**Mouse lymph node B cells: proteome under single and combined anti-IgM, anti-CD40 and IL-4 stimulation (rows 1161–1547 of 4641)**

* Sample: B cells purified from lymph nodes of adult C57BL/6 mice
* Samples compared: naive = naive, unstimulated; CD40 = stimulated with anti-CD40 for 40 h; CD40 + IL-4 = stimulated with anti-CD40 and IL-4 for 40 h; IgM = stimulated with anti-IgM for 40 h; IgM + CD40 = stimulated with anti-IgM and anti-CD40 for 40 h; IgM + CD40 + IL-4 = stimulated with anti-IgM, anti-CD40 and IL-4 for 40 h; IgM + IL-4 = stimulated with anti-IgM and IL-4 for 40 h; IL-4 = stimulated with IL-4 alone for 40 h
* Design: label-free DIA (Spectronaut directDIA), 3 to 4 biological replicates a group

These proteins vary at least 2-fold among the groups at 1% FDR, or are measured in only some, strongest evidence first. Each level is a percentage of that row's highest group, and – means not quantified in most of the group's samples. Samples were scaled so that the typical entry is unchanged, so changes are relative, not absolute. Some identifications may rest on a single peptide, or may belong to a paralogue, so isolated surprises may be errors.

gene,naive,CD40,CD40 + IL-4,IgM,IgM + CD40,IgM + CD40 + IL-4,IgM + IL-4,IL-4
Cdk2,32,41,79,95,93,99,100,55
Naa20,18,46,66,67,86,100,85,41
Tmx3,100,78,35,39,34,31,30,55
Itsn2,66,59,63,41,33,47,50,100
Tmed3,8,53,74,47,32,62,88,100
Kng1,–,100,2,–,–,2,2,3
Postn,100,97,10,4,–,–,–,33
Fads2,–,–,32,8,51,100,66,–
Agpat5,–,14,100,43,59,64,81,52
Fcrl5,24,100,23,32,34,–,–,11
Fbxo11,–,9,45,38,37,64,100,40
Nek6,22,14,21,51,69,95,100,12
Ralgapa2,–,11,37,18,20,62,100,82
Zmym1,26,20,47,70,77,95,100,30
Gga1,100,49,36,32,27,33,38,51
Tyms,–,15,66,75,100,69,69,26
Thada,22,36,62,83,100,87,74,36
Atp1a1,31,69,70,100,83,79,82,68
Basp1,22,75,100,22,96,79,29,12
Sptan1,100,68,37,42,35,34,33,55
Clcn3,14,14,100,36,46,56,64,68
Pomp,–,21,40,72,100,74,77,9
Cd19,67,100,92,42,50,28,30,63
Rdx,100,80,38,50,40,31,34,72
Npat,–,13,100,55,74,89,88,46
Tubb5,26,46,80,94,92,98,100,45
Akirin2,–,–,57,43,100,92,99,12
Ephx1,100,59,30,47,22,40,46,74
Orc2,18,26,33,50,100,63,36,13
P06330,63,96,72,40,32,30,34,100
Wdr75,31,55,78,82,100,96,75,46
Gramd2b,56,100,70,70,83,22,32,41
Retreg1,21,37,57,94,82,93,100,49
Tprkb,100,47,22,33,33,27,22,30
Wdr91,100,76,41,30,27,30,35,69
Knstrn,–,13,53,91,100,96,86,–
Pacs1,100,89,34,42,37,31,31,59
Spag5,–,–,36,79,100,76,75,9
Slc38a1,19,49,83,100,76,81,75,52
Ifitm2,–,10,15,75,43,70,100,20
Ubxn2a,–,–,59,90,83,100,79,11
Acss2,100,41,29,10,13,18,21,38
Rpl34,23,55,53,100,99,73,44,35
Sass6,–,8,94,56,60,98,100,8
Prkci,14,31,68,57,60,82,100,37
Ctps2,100,75,33,50,40,33,33,62
Crls1,17,19,98,50,49,94,100,52
Rps6,28,56,64,94,100,87,77,45
Arid1b,100,72,82,37,33,48,61,81
Wipf1,72,90,61,33,30,38,49,100
Uckl1,100,53,28,14,20,18,20,50
Mtatp6,5,14,55,14,12,47,65,100
S100a6,5,–,11,–,–,–,–,100
Irf2,92,44,47,25,21,24,39,100
Aimp2,31,51,95,69,88,97,100,66
Gimap5,100,57,42,30,33,36,30,54
Igf2bp3,14,8,78,34,–,88,100,68
Uba7,100,79,58,33,31,26,25,67
Mef2a,51,49,100,39,31,81,78,75
Arpc2,100,98,47,67,56,44,38,70
Fmnl2,–,11,52,–,–,86,100,24
Pex6,19,34,79,47,44,65,100,70
Foxo1,100,62,42,22,24,27,32,42
Timm13,25,26,55,72,100,84,61,40
Pitrm1,37,57,79,87,100,96,88,54
Lrrc40,26,49,57,93,100,95,85,41
Ly75,22,26,100,26,51,63,50,41
Ighv1-69,97,100,42,42,34,23,22,56
Chd2,100,67,34,57,50,37,26,45
Cnn3,100,69,34,42,43,36,29,45
Zfp41,100,83,58,17,4,34,50,100
Epn1,86,100,49,35,31,28,35,61
Atg2b,19,35,92,51,74,95,100,65
Hpcal1,51,–,73,5,16,19,52,100
Tomm40l,100,91,30,48,24,16,17,52
Aasdhppt,19,24,31,58,100,71,51,19
Pelo,21,40,95,58,100,100,94,55
Glyctk,100,45,28,22,15,15,30,50
Nceh1,100,51,64,29,29,26,33,91
Orc4,15,15,68,38,51,74,100,22
Tns3,23,41,24,85,100,20,31,18
Dennd4a,30,57,73,44,100,43,17,35
Slc16a6,–,–,18,100,100,79,42,8
Eif5b,33,71,84,97,97,97,100,74
Wdr36,35,51,85,75,100,85,87,39
Snx2,100,75,48,49,41,36,37,76
Rpl8,30,66,84,100,97,94,75,72
Hs1bp3,100,69,57,31,24,45,64,87
Eif3f,35,64,69,100,100,95,81,53
Utp15,35,61,67,88,100,89,65,39
Ckb,–,–,12,–,–,83,100,2
Nfatc1,36,53,34,100,77,66,66,54
Bcl2a1,–,17,16,70,100,36,26,–
Igf2r,29,46,90,56,55,100,98,64
Iqcb1,19,28,88,37,54,100,88,68
Gpd2,100,74,35,43,42,36,32,54
Fam117b,–,8,44,28,45,100,89,22
Lars1,34,57,76,90,100,94,82,56
Aida,100,77,41,34,37,31,35,71
Cip2a,–,10,56,87,100,95,80,13
Dbi,92,25,95,87,100,90,89,80
Arpc5,100,99,39,69,59,46,34,57
Ano10,100,40,21,22,15,21,21,39
Ifit1,100,4,–,–,–,–,–,11
Arpc3,100,75,52,42,37,35,36,85
Rhog,91,100,52,41,36,33,34,72
Abhd14b,100,88,36,41,29,24,25,66
Otud1,100,11,33,19,8,47,90,73
Svbp,54,–,86,12,11,61,78,100
Eif3j2,30,69,79,100,93,91,89,65
Psmg2,25,50,65,86,95,100,83,41
Kct2,–,37,56,78,98,100,64,18
Rps8,29,55,61,98,100,84,67,48
Afg3l1,31,50,91,62,71,92,100,73
Jmjd7,100,50,23,–,–,13,10,34
Rdh14,100,88,41,38,27,29,30,59
Trim59,100,45,24,28,21,21,24,30
Ivns1abp,24,43,64,76,100,98,85,41
Lgals9,100,45,30,33,41,30,36,23
Coro2a,38,31,74,50,35,61,64,100
Comp,25,100,–,6,8,7,–,11
Lta4h,100,80,37,52,47,37,34,57
Tsnax,100,64,33,49,43,35,34,49
Tnfsf9,–,–,13,27,100,–,6,–
Eci1,100,76,41,49,47,38,35,61
Cdc42se2,65,66,52,36,36,26,26,100
Ttk,–,–,67,82,88,89,100,14
Gbp7,20,18,100,8,62,44,37,78
Tfam,100,68,40,33,28,29,30,64
Uck1,100,70,44,38,36,32,34,54
Cox7c,17,75,56,97,100,71,53,35
Cep131,23,25,100,21,18,38,64,62
Gbp3,62,95,100,19,66,39,33,92
Abhd12,100,90,50,38,29,27,33,74
Acp6,100,45,42,24,28,31,45,53
Ticam2,–,–,100,52,82,71,75,10
Mrpl32,27,53,80,95,100,97,86,54
Gstp1,100,81,44,41,35,35,35,64
Ppa1,22,50,61,79,100,85,64,41
Heatr1,36,55,83,82,100,97,84,51
Ifit2,100,5,–,–,–,–,–,18
Cdk19,59,29,42,17,–,12,25,100
Suclg2,100,92,58,48,49,39,34,72
Plcl2,100,72,43,48,39,36,41,53
Mybbp1a,36,56,90,81,98,100,86,55
Rcn2,100,87,38,43,39,28,27,51
Pgpep1,–,38,81,19,21,74,94,100
Aldh4a1,100,67,40,25,21,30,49,85
Cyfip2,97,100,43,49,39,43,42,74
Mlycd,100,63,42,28,22,25,35,67
Rpl35,26,53,87,100,87,94,95,71
Lima1,–,93,72,29,21,27,43,100
Hsdl1,100,83,37,38,33,26,24,55
Cdk2ap1,21,36,89,98,95,93,100,75
Nrf1,100,57,39,37,36,34,33,52
Mef2c,72,62,100,35,26,81,61,57
Polr1e,27,59,81,85,100,92,76,54
Stat5b,34,38,52,66,66,100,92,50
Atp6v0a2,100,35,38,17,17,23,36,56
P01630,60,56,78,26,27,24,30,100
Cdipt,100,54,39,26,29,28,28,55
Piezo1,–,15,100,74,50,69,82,32
Wdr1,100,96,48,60,50,39,38,74
Igkv12-41,71,81,90,45,38,30,32,100
Ferry3,93,58,48,25,27,17,30,100
Ipo5,26,41,76,89,100,99,90,42
Fkbp11,100,90,43,27,23,35,36,86
Trim65,100,69,43,15,15,14,20,92
Mrps10,28,85,80,95,100,98,88,61
Uggt1,100,70,52,45,42,40,39,69
Ampd2,17,44,100,76,82,97,92,43
Mak16,31,71,58,82,100,84,66,53
Poc5,100,39,21,11,12,11,16,41
Arhgef11,100,55,35,26,17,15,20,77
Plg,37,100,25,8,12,10,12,48
Rapgef1,59,100,59,28,32,30,29,37
Slc2a1,26,30,48,47,99,100,70,19
Gna11,14,34,80,38,46,62,86,100
Cbl,62,51,76,33,37,47,50,100
Cmtr1,100,56,44,36,39,40,41,65
Was,100,91,47,52,44,36,37,75
Znf865,97,76,64,21,28,31,44,100
Dock2,100,86,51,56,48,39,37,69
Cfb,14,100,–,8,8,8,–,15
Sh3bp1,100,82,71,39,35,31,37,85
Kdm4c,–,6,72,26,66,100,82,28
Engase,100,56,31,31,28,28,25,36
Ttc39b,12,100,30,28,31,36,28,37
Ddx21,33,63,80,86,100,99,83,57
Cks2,–,14,68,63,75,90,100,21
Ralb,12,36,92,41,73,100,89,39
Bcl11a,76,52,76,38,29,33,48,100
Tfb2m,–,–,42,57,100,81,68,17
Abhd17b,100,55,41,25,26,27,36,83
Cnpy4,100,46,43,32,29,28,36,49
Slc30a1,24,10,52,81,56,56,100,26
Gna15,–,–,97,–,–,9,32,100
Tdrd7,100,32,10,6,14,9,10,22
Plcg2,100,78,40,56,49,38,40,59
Eif2b4,36,58,84,92,97,100,92,64
Rcsd1,100,92,43,50,43,26,28,65
Foxn3,21,12,84,19,8,27,90,100
Stk11ip,100,47,29,18,16,21,23,47
Stau2,–,–,78,14,13,91,100,44
Jakmip1,100,57,25,31,19,14,19,44
Rps27,27,72,89,100,84,95,92,66
Ptbp3,100,63,43,39,33,31,35,62
Vkorc1,87,100,32,34,32,25,22,45
Runx1,100,55,37,37,33,30,31,47
Lrp10,–,10,100,20,33,63,99,15
Mcl1,100,74,22,64,54,33,24,24
Fchsd2,56,45,89,14,17,22,79,100
Mnt,22,22,34,31,7,29,73,100
Nedd4l,100,82,97,23,35,22,30,81
Naa10,31,58,82,93,99,100,97,68
Ino80,100,27,38,22,21,26,34,35
Strap,33,63,65,92,100,87,71,47
Orc3,30,45,62,78,100,77,57,29
Gatd1,100,70,47,41,34,27,27,81
Ctsb,27,34,48,100,70,73,81,44
Mipep,20,37,73,65,100,83,81,54
Aars1,30,56,86,85,87,100,86,57
Snd1,36,59,79,80,83,100,95,73
Mgst1,100,92,13,24,–,–,–,35
Prkag2,100,61,56,9,26,26,27,38
Rnf181,7,33,86,87,92,100,95,16
Wdfy4,80,100,69,72,67,37,42,79
Tnks1bp1,100,81,39,31,21,48,49,72
Cep120,100,33,6,5,6,8,12,17
Stk17b,100,100,34,56,47,36,34,57
Peli1,–,15,25,10,12,23,33,100
Egln1,14,22,60,34,66,100,95,36
Prdx4,32,55,86,91,90,100,97,57
Derpc,100,69,43,30,27,42,49,66
Atad1,31,79,97,85,94,100,90,88
Pou2f2,100,65,26,49,35,23,32,50
Uqcrh,100,29,63,83,82,66,56,72
Ldb1,53,13,78,27,53,63,84,100
Poc1b,100,46,12,6,–,–,–,16
Tmub1,74,100,42,32,29,19,27,69
Thumpd2,100,48,22,10,11,10,17,51
Dbnl,99,86,56,40,38,39,48,100
Pabpc1,38,57,70,92,100,92,81,58
Tut7,100,82,51,47,38,29,39,94
Hcls1,88,100,60,56,46,36,42,98
Znhit3,–,23,58,42,100,79,64,20
Ambra1,17,33,80,40,61,74,100,49
Mrps7,35,56,81,90,100,88,83,57
Acap1,100,76,36,49,41,36,37,61
Slc43a2,42,80,91,14,7,23,42,100
Mov10,44,37,100,19,52,67,53,47
Utrn,90,58,96,9,–,–,90,100
Tmppe,100,50,34,26,21,20,24,49
Ptprj,59,100,41,73,45,26,41,85
Znf319,100,29,97,12,27,40,64,83
Fam185a,–,13,74,96,91,100,88,98
Galns,17,9,64,41,37,63,100,49
Foxk2,23,29,89,51,56,81,100,72
Memo1,32,51,95,99,99,100,96,65
Pgk1,21,29,50,67,100,97,86,23
Acbd5,66,52,60,21,10,29,44,100
Thap11,100,76,30,42,41,30,22,48
Rad18,26,42,69,94,100,87,94,48
Rplp2,27,46,62,87,100,81,61,56
Pea15,73,22,71,57,55,100,74,98
S100a11,58,100,34,61,45,25,12,23
Sdf2l1,28,43,100,56,55,89,75,98
Ggct,100,92,43,50,42,33,37,63
Poc1a,35,41,53,100,91,53,51,11
Gid8,31,–,71,100,93,83,75,80
Ethe1,100,87,57,49,36,33,38,94
Cacybp,33,55,65,86,100,93,76,47
Ranbp9,32,50,72,100,92,87,83,62
Nmd3,34,51,62,81,100,87,68,39
Anapc11,42,22,82,53,56,73,100,61
Slc25a16,–,28,100,12,18,43,57,82
Gid4,15,58,100,59,58,81,94,90
Gem,–,27,54,19,18,33,32,100
Cd86,–,29,45,81,67,33,44,100
Syngr2,10,46,100,28,40,51,56,79
Map3k20,–,13,100,63,95,96,79,–
Rpl36a,26,59,70,99,100,86,73,57
Drg2,31,53,70,83,100,92,80,51
Ogfod1,27,56,82,76,85,90,100,64
Slc2a3,14,27,56,19,51,100,44,6
Ncf1,38,60,33,100,92,52,52,36
Ripk3,44,53,83,49,37,51,66,100
Mapre2,30,22,62,31,29,89,100,66
Cd69,–,17,100,8,38,49,33,28
Heca,89,44,54,13,5,21,44,100
Gfpt1,28,56,58,86,100,69,59,47
Ptcd3,35,58,68,88,100,84,74,51
Snap47,24,27,92,54,80,100,96,20
Nr2c2,100,77,42,38,34,28,27,58
Eif3c,38,63,63,100,100,88,72,52
Napg,100,66,33,46,37,35,28,54
Znf592,100,80,65,40,32,36,47,90
Msmo1,–,23,45,45,88,100,49,26
Rb1,24,44,66,100,67,69,88,65
Tspo,14,100,36,18,22,20,24,75
Commd8,44,25,95,75,79,83,90,100
Pdxdc1,33,37,90,69,70,95,100,85
Eif4e,32,61,59,96,100,87,68,48
Rps25,36,60,58,100,94,81,63,50
Nab2,18,28,27,62,46,79,100,65
Prr5,100,12,15,–,–,7,–,25
Rasgrp3,54,100,34,33,45,36,29,19
Nemp1,82,100,9,81,81,55,37,43
Aldh18a1,33,54,81,74,90,100,85,58
H3c1,100,92,33,57,44,34,26,41
Pip4p2,55,100,15,58,21,27,28,9
Ago2,100,72,44,46,34,39,35,67
Ogfod3,25,55,97,81,71,100,93,85
Macrod1,100,92,30,44,36,31,34,79
Capn1,100,97,52,57,41,39,44,91
Maz,65,44,88,33,30,48,75,100
Dnttip1,100,56,49,33,31,32,39,80
Mrps22,35,70,82,93,100,98,94,59
Pck2,100,70,36,42,35,33,31,56
Mettl13,27,51,54,92,100,81,64,45
Znf668,46,21,71,19,19,32,62,100
Pabir1,–,14,37,98,100,82,80,23
Rangap1,36,47,76,90,99,100,89,47
Kat14,14,–,71,21,35,69,100,32
Csnk1g2,100,37,57,–,10,46,61,89
Kcnab2,100,58,34,28,27,24,22,52
Tmem109,64,100,44,59,45,32,25,42
Exo1,–,–,72,49,100,88,93,5
Vamp8,29,38,71,43,30,51,68,100
Bag6,36,57,79,88,95,100,96,60
Stk24,100,84,50,59,52,41,43,82
Nfkbib,60,22,83,27,21,55,95,100
Rps14,27,66,51,100,98,75,54,45
Homer1,–,19,25,96,100,72,91,34
Eif2s2,33,68,75,89,100,99,83,59
Slc30a4,–,–,100,–,–,26,–,9
Clpx,28,46,100,65,68,90,95,82
Alg10b,97,100,32,37,26,28,30,56
Hypk,20,30,73,91,100,78,59,41
Eml2,100,70,33,46,39,41,35,57
Crtc3,73,33,91,27,17,48,77,100
Pdcd5,64,29,55,99,100,85,61,40
Mrpl20,9,15,97,41,100,87,59,23
Pclaf,–,25,69,98,100,70,84,33
Ppp1r16b,20,28,71,13,23,20,23,100
Themis2,100,78,70,31,33,31,30,67
Cpne1,100,67,33,39,35,34,34,55
Septin2,40,53,51,100,100,100,86,47
Nucks1,100,90,34,40,25,29,27,78
Map1lc3b,34,59,33,100,87,74,46,27
Inpp5e,71,–,16,98,100,26,17,14
Eif3g,35,69,79,100,100,94,86,65
Rbfa,–,57,69,69,100,93,94,23
Brms1l,100,38,29,14,15,15,20,30
Dus3l,100,55,39,40,42,42,40,49
Pcmtd1,93,88,30,15,18,16,20,100
Hnrnph2,100,47,29,36,38,30,30,37
Tespa1,100,21,–,16,–,–,5,4
Ehd1,63,85,36,100,91,62,61,44
Serpinb6,54,18,22,13,25,100,75,31
Rpl28,33,51,90,98,100,98,93,78
Hmgcl,100,61,35,41,40,34,29,39
Fbxo5,–,12,65,88,94,76,100,16
Eml4,100,81,44,50,46,39,41,58
Nedd4,12,87,100,39,77,21,15,11
Mvk,20,20,100,22,53,80,91,82
Mthfd1,31,55,70,90,100,85,76,48
Prdm1,100,67,22,71,63,43,26,18
Kdelr2,11,100,30,38,33,33,33,37
Tmod2,14,100,9,20,–,9,5,–
Entpd5,100,52,51,22,23,30,43,69
Cbx3,100,66,38,49,46,37,33,43
Ric1,22,9,77,18,42,68,100,84
Q91WE4,13,60,100,58,52,67,55,60
Sash3,53,100,61,54,46,34,36,84
Rpl26,29,69,100,84,90,100,98,81
Rps6ka4,100,53,33,24,20,22,20,55
Ddx27,29,49,66,89,100,95,76,41
Rfc4,36,43,91,95,95,98,100,52
Cdc27,21,39,61,89,100,89,79,30
Fndc3a,59,34,72,18,48,74,72,100
Mon1a,56,76,53,5,2,8,13,100
Impa1,100,79,39,58,49,42,37,58
Galk1,29,36,72,54,72,100,98,44
Ddah2,100,86,26,18,12,17,14,51
Jak3,81,89,54,87,100,62,60,15
Nedd9,52,61,59,37,30,54,65,100